## Protein levels across five rat tissues preserved fresh frozen, OCT-embedded or formalin-fixed paraffin-embedded (1 to 281 of 3099)

Liver, testis, skeletal muscle, kidney and brain were taken from rats. Each starting tissue was split three ways: snap-frozen on dry ice, frozen in OCT embedding compound, or formalin-fixed and embedded in paraffin, the three formats most common in clinical tissue banks. All samples were processed with a rapid one-pot protocol in which heat denaturation, reduction and alkylation are followed by bead-beating and pressure-cycling trypsin digestion. Peptides were then measured by data-independent acquisition mass spectrometry.

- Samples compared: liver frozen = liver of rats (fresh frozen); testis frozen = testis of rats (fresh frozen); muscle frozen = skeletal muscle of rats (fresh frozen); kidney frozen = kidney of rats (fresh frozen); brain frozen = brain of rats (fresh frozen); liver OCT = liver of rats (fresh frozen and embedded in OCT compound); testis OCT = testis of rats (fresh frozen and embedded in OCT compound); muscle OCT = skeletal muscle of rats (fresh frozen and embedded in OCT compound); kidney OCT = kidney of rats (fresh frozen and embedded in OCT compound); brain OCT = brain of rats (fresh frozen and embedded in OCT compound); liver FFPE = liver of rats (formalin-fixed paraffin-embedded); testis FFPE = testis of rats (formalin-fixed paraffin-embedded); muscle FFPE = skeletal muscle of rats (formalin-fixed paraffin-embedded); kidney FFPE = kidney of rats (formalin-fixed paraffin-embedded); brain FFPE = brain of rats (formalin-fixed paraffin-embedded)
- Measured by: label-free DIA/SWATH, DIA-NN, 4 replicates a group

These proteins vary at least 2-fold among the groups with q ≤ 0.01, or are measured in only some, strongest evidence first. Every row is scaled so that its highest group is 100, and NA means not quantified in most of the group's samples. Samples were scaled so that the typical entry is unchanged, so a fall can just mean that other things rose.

gene_name,liver frozen,testis frozen,muscle frozen,kidney frozen,brain frozen,liver OCT,testis OCT,muscle OCT,kidney OCT,brain OCT,liver FFPE,testis FFPE,muscle FFPE,kidney FFPE,brain FFPE
P02761,<1,<1,NA,100,<1,4,<1,<1,95,NA,2,<1,NA,20,<1
Aldob,53,NA,NA,80,<1,100,<1,NA,60,<1,66,<1,NA,32,<1
Fabp3,<1,15,100,8,2,NA,14,27,6,2,<1,7,28,4,1
Tpm1,<1,<1,25,<1,<1,<1,<1,100,<1,<1,<1,<1,45,<1,<1
Aldoa,<1,<1,50,<1,5,<1,<1,100,<1,5,<1,<1,43,<1,3
Pgam2,<1,2,69,<1,NA,NA,2,100,<1,<1,NA,2,65,NA,6
Pkm,<1,4,32,1,17,<1,3,100,1,15,<1,3,75,1,13
Basp1,<1,13,2,5,52,<1,9,NA,6,100,<1,14,NA,14,74
Tuba3a,<1,18,<1,1,100,<1,7,<1,<1,26,<1,35,<1,<1,59
Bhmt,100,<1,NA,<1,NA,85,<1,NA,<1,NA,45,<1,NA,<1,NA
Ak1,NA,<1,18,1,2,<1,<1,100,<1,4,NA,<1,26,<1,2
Pygm,NA,<1,23,<1,<1,<1,<1,100,<1,<1,<1,<1,55,<1,<1
Mgst1,100,7,NA,3,<1,81,5,<1,2,NA,16,<1,NA,<1,NA
Gpx3,1,<1,3,100,<1,1,1,3,72,<1,1,1,3,62,<1
Pdlim7,NA,<1,27,<1,<1,NA,<1,100,<1,NA,NA,<1,58,<1,NA
Pdlim5,1,<1,100,1,<1,1,<1,69,2,<1,<1,NA,37,<1,<1
Gstm1,13,23,<1,<1,3,100,29,1,<1,3,48,14,NA,<1,3
Idh2,2,<1,100,66,4,6,1,45,42,3,2,<1,13,20,2
Pygb,<1,<1,6,<1,3,<1,<1,100,<1,3,<1,<1,33,<1,2
Fhl1,NA,<1,100,<1,<1,NA,<1,13,<1,<1,NA,<1,16,<1,<1
Ckb,<1,<1,1,2,100,<1,<1,1,3,81,<1,<1,1,3,76
Ass1,89,7,17,60,<1,100,8,NA,32,<1,59,4,NA,16,<1
Ldhb,<1,36,100,56,100,<1,29,13,39,65,<1,21,29,27,55
Hspb1,<1,1,100,2,<1,<1,<1,26,2,NA,<1,1,59,3,2
Rida,58,4,<1,98,1,93,5,NA,72,1,100,4,NA,52,2
Acta1,<1,1,60,1,2,<1,1,100,1,1,<1,<1,47,1,<1
Col1a2,<1,6,44,3,<1,1,20,51,2,<1,<1,12,100,3,<1
Lgals1,<1,21,54,5,3,<1,25,100,5,2,<1,15,55,5,5
Pcbd1,67,<1,NA,36,1,78,1,NA,27,<1,100,2,NA,22,2
Cat,58,2,<1,36,<1,94,2,1,25,<1,100,2,<1,24,1
Cryz,5,4,<1,94,2,6,4,1,100,<1,7,5,1,79,3
Aldh4a1,51,<1,5,55,3,100,<1,4,41,2,60,<1,3,24,2
Faah,5,<1,17,NA,<1,7,<1,100,<1,1,6,<1,37,NA,1
Rgn,65,<1,NA,8,NA,77,<1,<1,25,NA,100,<1,<1,24,<1
Tuba1c,3,7,1,7,87,3,7,1,5,100,3,8,<1,3,62
Pygl,10,<1,100,<1,<1,23,<1,98,<1,<1,10,<1,70,<1,2
Pgm1,8,<1,50,2,3,8,<1,100,2,2,8,<1,69,2,3
Flnc,3,4,100,7,<1,4,4,41,7,1,3,2,68,6,1
Cyb5a,98,1,3,20,2,100,1,3,15,1,50,<1,1,7,<1
Isyna1,<1,68,NA,2,5,3,64,NA,4,5,5,100,NA,5,8
Acaa1b/Acaa1a,100,9,2,42,3,96,10,4,33,3,80,7,<1,16,3
Ldha,19,3,54,2,4,22,2,100,2,6,12,<1,41,1,3
Tpm2,<1,<1,100,<1,NA,<1,<1,35,<1,<1,NA,<1,25,<1,<1
Gapdh,4,2,51,6,11,4,2,100,4,9,3,1,37,3,5
Thy1,NA,NA,NA,<1,100,NA,<1,NA,1,97,NA,NA,NA,1,52
Gstm2,43,80,7,3,1,100,75,5,4,1,65,43,4,3,NA
Gsta1/Gsta2,45,4,NA,50,NA,100,5,NA,39,<1,45,3,NA,17,NA
Acsl1,64,1,27,7,1,100,1,16,5,1,60,1,13,5,2
Pgk1,8,3,49,10,14,8,2,100,9,13,4,1,27,3,5
Actn1,1,2,100,2,2,1,1,62,2,5,1,1,82,2,2
Fah,90,<1,NA,28,6,91,1,NA,27,4,100,1,NA,25,6
Ca3,2,NA,100,<1,<1,72,<1,52,<1,<1,28,<1,73,<1,<1
Col1a1,<1,7,49,4,<1,2,19,64,3,<1,<1,9,100,3,<1
Tkfc,39,27,NA,32,2,100,29,3,37,2,75,24,NA,32,<1
Acy1a,9,1,2,100,4,11,<1,3,96,4,17,1,4,91,5
Coq8a,15,1,100,3,2,20,1,43,3,2,15,1,24,2,2
Acaa2,55,13,31,51,2,100,11,15,22,1,39,7,6,14,1
Hsd11b1,<1,23,NA,11,1,100,31,NA,16,1,27,8,NA,5,NA
Comt,100,2,2,18,1,78,1,NA,20,1,80,1,1,12,2
Hpd,100,NA,NA,24,NA,50,27,NA,13,<1,41,15,NA,10,NA
Akr7a3,5,3,NA,73,<1,34,4,NA,100,<1,28,4,NA,78,2
Actg2/Acta1,1,2,71,3,4,1,2,100,3,4,1,2,76,2,2
Gyg1,3,1,69,2,5,7,2,66,3,5,8,3,100,4,8
Gstz1,100,1,NA,14,4,85,1,NA,13,4,80,2,NA,13,4
Tubb2a/Tubb2b,4,2,<1,5,88,2,2,<1,3,100,2,2,<1,3,58
Gstm7,10,100,15,1,25,26,97,11,2,31,25,100,12,3,25
Pecr,56,2,2,22,1,86,2,2,16,2,100,2,2,17,2
Cnp,<1,<1,NA,<1,100,<1,<1,NA,<1,51,NA,<1,NA,NA,14
Fabp1,100,5,NA,NA,NA,85,<1,NA,<1,<1,41,<1,NA,NA,NA
Slc25a5,20,9,1,100,49,33,10,2,72,42,7,2,NA,16,8
Akr1b7,100,6,<1,2,1,6,8,NA,1,<1,NA,3,NA,3,2
Gpx4,2,100,2,4,5,3,100,3,4,3,3,44,2,3,3
Oxct1,100,2,41,66,16,NA,1,21,68,21,11,<1,16,38,11
Cycs,13,5,100,61,27,12,3,46,28,20,4,2,14,20,6
Cth,80,NA,NA,15,<1,100,NA,NA,26,<1,85,<1,NA,26,<1
Acaa1a,100,8,4,22,3,73,9,5,18,2,42,3,NA,6,NA
Map1lc3b/Map1lc3a,<1,4,3,2,89,1,7,3,2,100,NA,2,NA,NA,19
Gsta4,65,51,3,100,9,74,64,2,90,8,44,42,NA,54,6
Pgp,2,89,13,2,5,2,78,24,2,4,3,100,20,2,7
Pdha1,14,2,100,56,83,17,2,74,46,72,20,3,69,47,74
Abhd14b,52,2,3,51,4,84,2,3,56,4,100,3,4,47,4
Amacr,69,<1,2,87,2,100,<1,NA,68,2,78,<1,NA,52,3
Pvalb,NA,NA,28,<1,<1,NA,<1,100,NA,<1,NA,NA,80,NA,1
Gpx1,100,2,13,35,3,52,2,6,27,3,78,2,12,30,4
Sord,30,4,40,20,1,33,4,100,14,<1,24,3,NA,8,1
Hsp90aa1,15,100,3,10,35,12,93,2,9,30,8,62,3,6,20
Tsnax,2,7,51,1,1,1,7,79,1,2,3,8,100,2,3
Akr1a1,10,8,2,100,6,16,9,4,73,6,10,5,2,29,4
Sirt2,1,5,NA,1,100,1,6,2,1,55,2,5,2,2,38
Idh1,89,8,5,100,4,57,7,3,63,4,28,4,2,39,4
Bdh1,54,4,2,6,6,100,4,NA,9,5,57,3,NA,6,3
Scp2,100,9,3,12,7,68,8,3,13,5,16,3,NA,6,2
Rbp1,100,25,NA,72,3,81,23,NA,50,2,42,15,NA,15,3
Mb,<1,NA,100,NA,<1,NA,NA,43,NA,<1,NA,NA,13,NA,NA
Acadm,69,4,73,88,3,100,3,34,70,2,82,3,18,50,3
Ephx1,31,9,1,12,1,100,9,NA,9,<1,40,7,1,5,1
Cyp2d26,33,NA,NA,1,NA,93,NA,NA,3,1,100,<1,NA,3,<1
Tubb5/Tubb2a/Tubb2b/…,4,16,4,8,100,4,17,4,5,98,3,11,2,3,34
Tpi1,5,3,62,7,13,5,3,100,6,12,5,2,57,4,9
Ywhaz,7,38,4,16,72,5,34,2,16,100,6,37,3,16,64
Nherf1,9,3,NA,100,5,10,2,NA,84,9,10,2,NA,63,6
Akr1b1,3,100,67,5,19,3,99,95,17,17,2,61,51,6,11
Fasn,76,11,2,5,17,100,10,4,4,14,86,12,NA,8,17
Phyh,29,5,8,22,1,100,6,NA,22,39,62,4,NA,16,NA
Aldh7a1,97,12,2,100,6,73,10,5,69,7,61,10,NA,46,7
Hmgcs2,45,18,NA,<1,<1,100,21,NA,<1,3,47,9,NA,NA,<1
Mdh1,24,5,100,52,70,25,4,50,34,57,15,2,30,18,26
Gpi,4,6,41,10,25,7,6,100,9,23,2,3,27,4,8
Aldh6a1,41,3,8,100,4,55,3,6,65,4,41,3,5,44,2
Lum,2,12,73,9,NA,5,19,100,7,<1,3,8,55,7,NA
Ddc,70,1,NA,100,15,66,6,NA,79,10,82,5,NA,66,18
P4hb,100,7,6,10,3,69,6,6,10,3,28,4,4,6,2
Vdac1,16,5,100,58,54,20,5,67,45,53,9,3,32,19,23
Tuba4a/Tuba3a/Tuba8/…,4,15,3,7,96,4,14,3,5,100,3,14,2,4,52
Atp1b1,<1,<1,4,36,100,<1,<1,<1,22,76,<1,<1,NA,11,19
Macrod1,9,3,89,12,7,11,3,100,10,5,9,2,51,7,4
Clic4,11,5,13,100,25,11,4,11,78,17,8,3,9,49,14
Acy3,5,<1,NA,54,1,8,2,NA,67,<1,18,2,NA,100,3
Tkt,100,21,4,82,48,98,19,3,52,36,80,12,3,34,32
Cpq,13,5,<1,100,2,15,11,3,73,3,26,7,6,86,4
Atp5mf,34,13,93,100,69,44,12,77,61,66,11,3,12,14,10
Hadh,58,12,54,52,4,100,10,23,46,3,71,7,14,30,3
Ndufs4,13,7,100,37,36,14,6,42,29,27,7,3,18,11,12
Asl,100,9,NA,30,3,78,10,NA,25,3,78,8,NA,16,4
Aldh1l1,55,3,11,21,4,100,3,12,15,4,63,3,15,12,4
Anpep,6,1,NA,74,2,4,1,NA,100,1,6,1,59,87,2
Fdps,100,7,4,2,4,14,6,NA,1,3,11,5,NA,2,3
S100b,NA,2,<1,NA,100,NA,2,3,NA,67,NA,<1,NA,NA,27
Chdh,37,3,NA,44,21,100,3,NA,60,NA,69,4,NA,58,1
Aldh2,49,25,7,44,3,100,22,6,30,3,65,15,5,17,3
Asrgl1,4,100,2,5,19,4,83,3,15,16,3,49,3,13,10
Etfb,76,5,81,93,10,100,6,40,62,7,55,3,17,25,6
Cotl1,15,7,NA,100,34,6,6,NA,78,36,4,3,NA,28,18
Q5U2Q3,15,3,NA,71,5,47,3,NA,100,5,28,3,NA,52,4
Slc25a3,18,12,77,75,100,28,15,72,61,85,7,3,18,15,15
Aldh3a2,99,5,3,4,6,100,6,3,4,5,75,6,NA,4,6
Dbi,100,42,20,23,16,38,18,12,13,10,28,8,6,3,4
Gstk1,100,4,12,20,7,40,3,6,20,6,18,NA,NA,11,4
Prelp,2,13,100,12,2,6,38,78,10,1,5,18,69,14,4
Maob,38,3,NA,5,16,100,7,NA,5,31,58,6,NA,4,21
Pbld,34,1,NA,87,4,81,3,NA,67,3,100,NA,NA,69,5
Acads,49,8,52,39,4,100,9,46,34,5,91,8,27,32,3
Nsf,2,3,1,3,84,2,3,4,3,100,1,2,2,2,42
Glud1,74,2,7,52,37,100,2,5,40,23,82,2,5,36,31
Acadvl,53,4,100,39,7,48,4,63,32,5,28,4,29,23,5
Dpysl2,<1,3,2,2,96,<1,2,<1,2,100,<1,2,1,2,71
Sardh,53,5,NA,26,3,93,6,NA,25,3,100,7,NA,27,5
Coq9,10,3,100,10,4,16,4,56,12,4,13,6,28,11,4
Hsp90b1,66,99,5,22,11,63,100,4,20,11,33,66,3,11,8
Nit2,94,5,21,99,7,100,4,12,73,7,84,4,11,50,7
Cd47,8,6,3,13,71,7,8,5,13,100,5,5,NA,7,28
Syn2,<1,2,3,2,65,NA,2,7,2,100,4,6,20,7,52
Atp1a1,4,3,6,100,28,5,2,3,69,59,6,2,4,63,40
Gsta3,100,53,5,36,4,56,35,NA,29,6,78,51,10,34,7
Pfkm,2,<1,43,1,12,2,<1,100,<1,11,<1,1,83,2,13
Pdia3,100,96,8,31,18,95,92,6,28,16,48,58,4,16,12
Acadl,70,6,90,38,6,100,5,40,41,6,95,4,28,26,6
Cavin1,2,17,100,7,5,3,13,51,6,5,3,5,43,7,8
Gatm,NA,2,NA,100,<1,<1,2,NA,61,<1,6,2,NA,35,<1
Gpd1,39,7,42,12,13,67,6,100,9,8,47,4,46,5,5
Hk1,<1,9,<1,7,84,<1,9,NA,8,100,<1,8,1,9,60
P56571,20,9,100,37,27,27,8,65,34,22,12,4,15,16,12
Decr1,81,12,18,45,9,100,14,12,41,6,67,8,10,21,4
Aqp1,3,NA,6,100,1,2,NA,4,91,NA,6,NA,11,83,NA
Acat1,29,8,53,100,10,40,6,30,59,13,25,4,14,35,6
Mpst,42,5,31,100,8,62,4,33,60,8,47,4,22,31,8
Pebp1,27,100,23,14,28,15,99,18,15,23,6,36,6,4,9
Slc25a4/Slc25a5,14,9,94,76,86,21,11,100,52,81,6,4,17,14,13
Pdlim3,NA,<1,98,<1,NA,NA,2,100,NA,NA,NA,1,66,NA,NA
Akr1c9,100,<1,1,1,NA,57,1,NA,<1,NA,36,<1,NA,NA,NA
Pc,54,3,2,93,14,94,3,3,59,11,100,4,3,41,15
Aldh1a7/Aldh1a1,17,42,4,100,3,28,72,2,61,2,9,18,NA,17,4
Cryl1,4,2,NA,100,6,11,4,NA,67,6,9,3,NA,44,7
Msra,30,3,NA,96,9,50,4,NA,100,8,41,5,NA,74,7
Etfa,96,8,93,79,10,100,6,39,61,6,70,4,20,35,7
Ddt,58,7,11,29,13,55,9,4,11,7,100,4,7,6,5
Mdh2,21,6,100,39,50,32,6,67,30,43,27,4,35,16,27
Cox7a2,27,34,100,88,58,37,28,69,60,47,6,4,11,8,5
Fmo3,40,2,NA,35,NA,100,3,NA,64,NA,72,2,NA,49,NA
Atp5pf,30,10,100,58,38,35,10,49,45,32,7,4,10,14,9
Ywhab,16,36,7,18,100,13,26,4,17,95,17,27,6,18,72
Arl3,4,88,NA,15,25,6,100,10,15,24,5,53,NA,8,12
Uchl1,NA,22,<1,NA,96,14,22,NA,<1,100,6,10,NA,NA,33
Aldh1a1,25,55,NA,100,5,31,78,NA,67,NA,26,53,4,58,9
Oplah,12,4,13,44,4,24,4,13,57,4,47,12,25,100,12
Echs1,58,6,44,78,9,100,7,23,54,8,80,4,17,36,8
Cmbl,88,4,38,100,13,85,6,53,50,9,54,7,54,43,9
Ca2,19,9,6,49,100,11,5,5,52,58,2,3,NA,51,44
Aadat,9,NA,NA,43,<1,16,NA,NA,100,<1,13,NA,NA,74,<1
Ftl1/Ripor2,100,21,4,14,11,50,34,NA,11,3,80,42,NA,21,12
Pafah1b2,7,41,9,28,100,10,50,12,24,75,3,18,NA,4,21
Cndp2,16,8,6,69,17,14,7,10,100,14,9,4,7,49,9
Slc25a11,16,5,45,58,70,25,7,54,50,100,14,4,31,28,24
Atp1a2,NA,<1,11,NA,100,NA,<1,6,NA,50,NA,<1,9,NA,68
Tst,73,10,5,56,8,100,9,5,38,6,71,6,3,20,5
Ufl1,9,11,2,4,3,8,12,100,4,3,10,13,6,5,4
Fabp4,NA,2,71,2,NA,<1,1,100,3,NA,1,<1,34,5,NA
Pah,45,4,NA,53,NA,100,5,NA,34,NA,98,3,NA,25,NA
Mt-atp8,33,11,100,49,37,36,12,36,56,38,7,4,8,23,14
Gclm,4,4,1,36,2,8,4,NA,100,1,4,2,NA,60,1
Bckdha,56,5,31,52,10,61,5,25,57,9,100,11,45,91,18
Hspa2,3,100,<1,<1,<1,NA,83,NA,<1,<1,NA,69,<1,<1,<1
B2m,89,30,32,100,16,67,33,57,63,8,32,16,20,24,4
Aldh9a1,66,17,11,40,7,100,15,13,33,5,87,14,12,24,6
Nadk2,46,2,NA,5,9,73,3,NA,5,8,100,6,NA,8,19
Acyp2,1,3,74,2,21,1,3,100,2,14,NA,3,71,NA,15
Aspdh,28,<1,NA,13,NA,41,NA,NA,13,NA,100,NA,NA,19,<1
Map2,NA,3,NA,1,48,NA,3,NA,<1,100,NA,2,NA,NA,36
Cd9,NA,1,5,5,100,NA,1,4,5,42,NA,NA,NA,1,7
Nrdc,5,100,NA,6,5,4,86,NA,5,6,6,75,NA,5,8
Rdh16/Rdh7,29,NA,NA,<1,NA,100,NA,NA,5,NA,75,<1,NA,6,NA
Cltc,15,14,5,26,74,14,14,5,25,100,15,17,6,27,71
Galm,36,7,5,100,6,36,6,9,78,5,42,8,10,66,9
Etfdh,66,13,62,44,10,100,11,29,38,9,46,7,12,20,5
Gss,14,4,NA,39,4,17,4,2,73,3,26,8,4,100,7
Pnp,46,22,5,27,16,75,18,8,26,18,100,22,9,31,16
Bckdhb,60,6,36,51,12,68,5,30,69,10,100,11,54,99,24
Selenbp1,63,11,22,56,4,100,14,12,53,5,94,11,14,39,4
Sfxn1,38,6,NA,100,33,75,6,NA,83,48,42,4,NA,46,21
Pyroxd2,9,5,NA,100,1,8,4,NA,60,2,7,5,NA,41,2
Marcks,6,17,8,5,44,2,7,3,3,42,5,15,3,8,100
Gstm5,5,96,2,<1,7,91,100,NA,<1,9,NA,75,NA,NA,6
Rac1,12,13,20,30,100,15,14,24,29,100,8,5,10,12,31
Dhtkd1,50,8,NA,72,4,100,8,NA,61,6,97,16,NA,80,9
Kyat3,50,7,4,11,5,100,7,5,9,6,36,4,NA,3,2
Pgd,100,16,10,18,11,40,16,8,21,9,25,8,5,11,8
Gsr,39,7,22,100,22,48,7,19,86,21,46,5,16,60,17
Aspa,3,NA,NA,89,30,3,3,NA,100,17,1,NA,NA,80,38
Adk,66,16,10,23,10,100,15,6,24,10,60,8,NA,14,6
Fh,49,10,100,56,36,55,8,75,51,26,33,6,30,29,19
Calr,100,69,9,25,17,84,57,8,22,15,40,37,6,11,10
Mif,38,47,20,98,77,78,72,26,95,100,18,24,6,29,32
Git1,1,28,11,4,13,2,31,100,4,18,NA,27,NA,3,11
Rab15,12,NA,5,21,69,13,15,4,19,100,5,6,4,6,22
Pgrmc1,44,7,NA,28,12,78,6,NA,17,9,100,11,NA,30,17
Cs,9,21,100,35,94,10,20,76,27,84,6,12,28,14,39
Cbr1,6,100,20,10,39,6,84,14,12,16,6,66,9,8,21
Rtn4,5,9,31,11,49,3,8,100,15,43,4,11,75,18,37
Ggt1,NA,NA,NA,65,<1,NA,NA,NA,91,<1,NA,NA,NA,100,<1
Khk,50,2,NA,41,NA,75,NA,NA,41,8,100,NA,NA,54,NA
Ywhaq,7,59,8,17,77,7,46,9,20,73,7,54,6,24,100
Map1,100,20,45,8,17,15,28,15,15,6,15,14,9,10,2
Hspe1,40,15,25,100,41,55,15,13,63,30,28,7,6,24,18
Ndufa5,19,13,100,48,55,22,14,65,46,46,7,6,19,24,27
Ddost,60,24,6,16,10,66,28,11,16,11,100,52,14,30,15
Bcat2,NA,76,57,67,4,NA,87,100,74,5,NA,72,61,70,10
S100a6,3,27,56,94,5,9,34,52,100,6,8,14,43,47,NA
Ndrg1,NA,4,NA,100,22,NA,3,NA,85,10,NA,2,NA,40,15
Atp5mk,46,20,100,93,72,62,21,83,95,76,26,6,33,38,23
Ezr,7,2,7,100,6,4,2,NA,80,11,9,3,11,58,9
Cyp2d1/Cyp2d10,16,NA,NA,1,NA,71,NA,NA,5,NA,100,<1,NA,10,<1
Thop1,7,96,15,9,19,6,100,20,11,20,8,94,12,11,20
Tmlhe,4,2,NA,53,3,4,2,NA,64,3,8,4,NA,100,5
Des,<1,2,100,<1,NA,<1,2,67,1,<1,NA,<1,16,<1,<1
Cfl1,13,27,10,28,82,12,28,6,27,100,7,13,14,11,40
Suox,46,2,3,37,3,58,3,NA,35,3,100,5,6,45,6
Eef1a1,88,82,7,52,28,100,96,4,57,30,58,44,3,22,11
Cmpk1,100,19,31,80,59,88,14,31,65,38,36,7,12,29,19
Hsd17b10,53,8,25,77,11,92,7,19,54,12,100,8,16,55,16
Dcn,1,6,91,5,NA,<1,16,100,4,NA,NA,8,48,5,<1
Sdhb,29,9,100,89,34,39,11,63,60,30,19,6,17,29,14
Hsd17b4,100,20,3,54,9,82,19,9,40,6,67,22,7,34,9
Msn,12,12,15,100,9,10,12,10,99,7,7,8,10,73,9
Ahcy,76,10,7,21,8,100,11,8,24,7,77,8,7,19,7
Scpep1,16,9,26,85,5,9,9,NA,100,4,8,9,NA,47,8
Gclc,3,1,NA,28,2,6,1,NA,100,2,4,2,NA,56,2
Ppp3ca,1,2,7,1,58,<1,2,8,1,100,1,<1,8,2,48
Gnb4/Gnb1/Gnb2,2,4,2,5,50,2,4,3,6,100,2,3,NA,5,34
Hadha,60,45,100,54,16,69,45,61,52,11,21,19,18,23,7
Glrx,30,4,NA,8,44,44,3,100,7,54,10,NA,NA,NA,15
Ywhah,6,13,5,6,56,5,10,5,6,100,5,12,9,8,65
Ndufs6,9,5,100,30,25,11,4,38,20,18,7,3,18,10,12
Acot7,4,29,3,4,100,4,30,NA,4,70,5,29,NA,5,63
Ppp1cc,6,72,10,19,48,7,100,6,22,50,3,58,NA,5,18
Ppia,63,80,11,63,100,49,68,14,52,100,41,47,7,32,57
Psme1,100,21,21,45,10,87,20,25,43,11,31,6,5,16,7
Capn1,11,7,50,23,7,11,6,100,27,4,15,8,73,37,11
Krt8,100,NA,NA,4,2,74,<1,NA,9,2,14,<1,2,7,1
Sult1c1,11,NA,NA,NA,<1,100,NA,NA,NA,NA,35,NA,NA,NA,NA
Arf1,36,58,20,37,81,18,30,15,25,100,12,25,5,17,42
Akr7a2,27,16,11,100,8,50,15,9,90,8,43,19,11,72,10

Glycolytic enzymes (aldolase A, Pgam2, Pkm), muscle glycogen phosphorylase and sarcomeric proteins peak in muscle, while argininosuccinate synthase, catalase and Pcbd1 peak in liver. Kidney has the highest glutathione peroxidase 3 and major urinary protein, a liver-made protein that male rat proximal tubules reabsorb, and brain has the highest Basp1 and creatine kinase B. Fewer proteins were measured in formalin-fixed muscle than in the other groups.